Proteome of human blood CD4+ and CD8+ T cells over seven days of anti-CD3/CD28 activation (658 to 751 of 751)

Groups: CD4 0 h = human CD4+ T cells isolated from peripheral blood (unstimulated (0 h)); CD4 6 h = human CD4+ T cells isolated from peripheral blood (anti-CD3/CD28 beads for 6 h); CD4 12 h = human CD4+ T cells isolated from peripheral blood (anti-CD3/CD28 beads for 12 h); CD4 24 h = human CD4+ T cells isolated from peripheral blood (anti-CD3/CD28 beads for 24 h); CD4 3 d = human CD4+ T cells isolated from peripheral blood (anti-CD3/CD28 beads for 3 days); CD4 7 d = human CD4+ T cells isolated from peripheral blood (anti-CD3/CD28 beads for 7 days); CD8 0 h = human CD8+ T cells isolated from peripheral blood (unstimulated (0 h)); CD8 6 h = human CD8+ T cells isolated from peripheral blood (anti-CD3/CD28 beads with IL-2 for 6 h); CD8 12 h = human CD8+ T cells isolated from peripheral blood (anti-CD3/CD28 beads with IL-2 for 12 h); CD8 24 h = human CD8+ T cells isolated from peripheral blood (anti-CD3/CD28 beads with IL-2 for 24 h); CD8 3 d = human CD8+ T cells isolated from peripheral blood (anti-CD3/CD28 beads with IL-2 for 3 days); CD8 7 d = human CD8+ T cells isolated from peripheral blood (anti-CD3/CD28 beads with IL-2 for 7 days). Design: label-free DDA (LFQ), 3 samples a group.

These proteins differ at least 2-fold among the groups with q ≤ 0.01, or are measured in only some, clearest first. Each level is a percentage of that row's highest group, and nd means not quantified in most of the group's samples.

gene_name,protein_id,CD4 0 h,CD4 6 h,CD4 12 h,CD4 24 h,CD4 3 d,CD4 7 d,CD8 0 h,CD8 6 h,CD8 12 h,CD8 24 h,CD8 3 d,CD8 7 d
ARHGEF6,Q15052,92,100,71,71,72,71,87,91,71,49,50,65
NUCKS1,Q9H1E3,94,95,68,83,61,51,100,92,90,84,61,49
RNPEP,Q9H4A4,97,84,84,82,47,73,100,89,87,76,61,77
XPO7,Q9UIA9,100,84,69,81,55,65,86,84,77,69,46,62
WDR18,Q9BV38,60,72,75,86,94,64,45,71,100,88,83,74
PSME1,Q06323,98,83,87,76,44,60,83,100,77,78,59,55
PPP1CC,P36873,59,50,52,73,64,72,37,42,65,100,51,53
TIMM44,O43615,47,57,72,89,92,78,53,58,64,84,100,96
VAT1,Q99536,78,96,84,68,61,40,94,100,95,63,52,44
AGFG1,P52594,66,60,62,82,100,58,46,44,61,73,77,76
CANX,P27824,47,58,63,71,87,100,64,69,72,69,75,92
VAV1,P15498,95,84,56,61,54,55,81,82,100,65,42,45
RDH13,Q8NBN7,68,73,61,62,100,36,62,55,99,83,64,50
PRDX4,Q13162,56,41,59,81,63,89,63,55,54,93,100,74
PSMD12,O00232,57,53,56,77,80,100,44,47,46,64,85,97
IQGAP2,Q13576,94,100,84,77,63,69,97,96,81,65,47,51
SAMM50,Q9Y512,75,63,59,48,58,98,93,69,67,74,84,100
SEC13,P55735,53,50,52,58,70,100,54,60,74,54,70,86
SOD1,P00441,100,85,75,70,86,61,66,80,58,47,42,59
RASSF2,P50749,76,100,87,63,51,41,42,64,45,46,36,36
CHERP,Q8IWX8,49,50,52,64,83,100,64,65,54,62,75,76
RAB6A/RAB6B,P20340,61,60,60,60,67,100,52,59,46,56,68,90
ELOB,Q15370,45,48,51,70,92,100,49,49,48,69,71,92
CYRIB,Q9NUQ9,83,81,75,58,48,50,100,93,71,68,55,60
RTF2,Q9BY42,63,67,78,100,91,45,61,62,84,79,63,41
HINT1,P49773,76,72,58,56,38,80,56,53,42,42,48,100
PHPT1,Q9NRX4,96,100,79,72,43,53,70,69,88,65,58,42
RELA,Q04206,97,85,76,65,45,73,100,94,72,72,56,58
PDCD5,O14737,43,48,52,66,100,58,45,42,47,66,84,55
LRRFIP1,Q32MZ4,55,59,56,63,100,55,45,50,78,62,66,49
GUK1,Q16774,56,56,58,51,43,98,75,82,93,53,77,100
MYO1G,B0I1T2,60,62,54,44,49,84,69,63,44,47,69,100
TMEM109,Q9BVC6,73,89,80,76,64,49,84,87,100,65,64,53
ZFP91,Q96JP5,76,69,71,70,64,44,64,65,100,77,73,52
UBR4,Q5T4S7,69,63,64,82,79,99,45,61,69,73,77,100
HNRNPLL,Q8WVV9,60,67,63,72,72,100,44,51,57,63,55,75
WTAP,Q15007,100,96,64,39,61,55,92,85,87,59,40,58
BABAM1,Q9NWV8,87,72,58,84,62,45,65,79,82,100,40,50
ICAM3,P32942,79,83,74,56,63,71,100,88,80,65,58,49
RPL3,P39023,46,51,68,66,77,87,55,54,59,63,89,100
EIF4G2,P78344,55,65,69,74,100,72,62,48,70,81,99,74
RPL23,P62829,51,52,70,62,86,94,49,46,61,71,100,86
PDLIM5,Q96HC4,76,59,69,76,54,55,78,74,100,86,59,48
RAVER1,Q8IY67,42,43,48,44,76,96,53,54,42,48,69,100
NUP62,P37198,54,48,53,54,47,97,67,56,58,64,75,100
GNA13,Q14344,73,92,83,78,53,66,100,74,61,56,58,49
NCBP3,Q53F19,80,80,77,100,90,44,65,77,100,90,71,55
UTP18,Q9Y5J1,65,54,61,81,78,55,44,59,61,92,100,57
SF3B4,Q15427,74,67,50,49,42,92,54,57,40,59,64,100
MARK2,Q7KZI7,87,81,74,97,49,52,100,89,80,74,46,53
OAS2,P29728,92,78,67,59,51,100,58,69,45,62,57,66
NEK7,Q8TDX7,80,83,74,63,46,89,85,79,78,80,76,100
PRDX5,P30044,83,77,75,61,54,52,100,99,78,66,47,55
ACADVL,P49748,49,53,51,43,50,95,62,67,48,41,70,100
PRRC2A,P48634,44,48,69,74,100,58,51,46,42,63,87,86
POLR1C,O15160,45,75,93,88,79,48,70,71,90,100,90,61
BANF1,O75531,60,60,75,45,62,100,75,66,65,54,93,95
LACTB,P83111,81,70,69,69,46,58,73,85,49,100,71,78
ARF5,P84085,58,44,51,54,55,100,54,45,48,46,48,86
MRPL12,P52815,54,65,70,75,100,69,45,57,56,70,92,80
TWF2,Q6IBS0,85,86,71,63,42,64,97,100,88,61,55,60
ENSA,O43768,60,59,60,61,87,50,67,70,100,68,58,47
EIF3K,Q9UBQ5,66,68,86,94,100,92,50,67,73,84,93,86
RAB3GAP2,Q9H2M9,94,100,83,74,75,70,49,63,66,76,67,78
DPP3,Q9NY33,49,69,62,64,81,100,75,66,53,55,86,98
TERF2IP,Q9NYB0,91,87,94,100,84,47,87,78,72,88,75,58
IKZF1,Q13422,55,59,54,62,100,68,49,53,61,54,70,53
LARS1,Q9P2J5,46,56,60,72,90,100,55,50,55,69,90,100
RO60,P10155,79,93,85,64,47,56,100,86,73,73,63,70
ABR,Q12979,89,76,73,67,61,69,100,93,68,92,49,76
MTREX,P42285,53,59,82,75,84,83,45,63,51,83,100,87
GORASP2,Q9H8Y8,48,74,74,70,90,100,67,77,73,58,70,94
AP2A1,O95782,80,71,72,48,56,100,86,82,53,58,60,81
DYNC1I2,Q13409,69,67,58,60,100,60,44,66,78,65,62,57
NDUFAF3,Q9BU61,69,77,83,100,58,46,67,81,81,86,63,45
SUPT4H1,P63272,64,88,86,93,76,61,86,93,60,100,69,49
NAPG,Q99747,57,63,60,86,91,78,45,64,79,100,90,74
RBM26,Q5T8P6,48,60,60,86,93,100,52,55,78,74,63,69
SUCLG1,P53597,63,97,89,66,50,77,73,87,100,70,51,80
LPXN,O60711,75,77,73,49,51,60,80,71,67,57,67,100
CBFB,Q13951,48,74,73,71,88,100,57,61,70,67,75,81
AKAP13,Q12802,100,79,69,65,54,48,97,84,81,81,54,53
PPP1R2B/PPP1R2,Q6NXS1,84,97,68,76,100,48,49,50,71,56,57,61
CDS2,O95674,76,100,79,72,82,59,100,66,82,60,49,50
ARHGAP15,Q53QZ3,99,100,73,59,54,94,70,68,74,57,49,75
RPS26/RPS26P11,P62854,72,71,82,72,79,97,50,61,76,100,85,89
PPWD1,Q96BP3,73,75,59,59,76,46,72,76,100,59,56,47
TOMM40,O96008,47,63,63,70,66,87,56,55,58,65,80,100
SSR1,P43307,51,58,64,46,62,100,81,57,54,73,91,95
RNASEH2A,O75792,62,50,65,57,64,100,80,62,72,73,79,100
PCMT1,P22061,59,69,71,59,75,89,80,71,76,50,92,100
EIF3H,O15372,72,81,50,62,77,100,51,73,66,95,82,87
CLTC,Q00610,58,59,62,59,67,100,61,61,50,57,71,81
MAP1S,Q66K74,79,84,71,71,59,58,89,85,100,83,50,66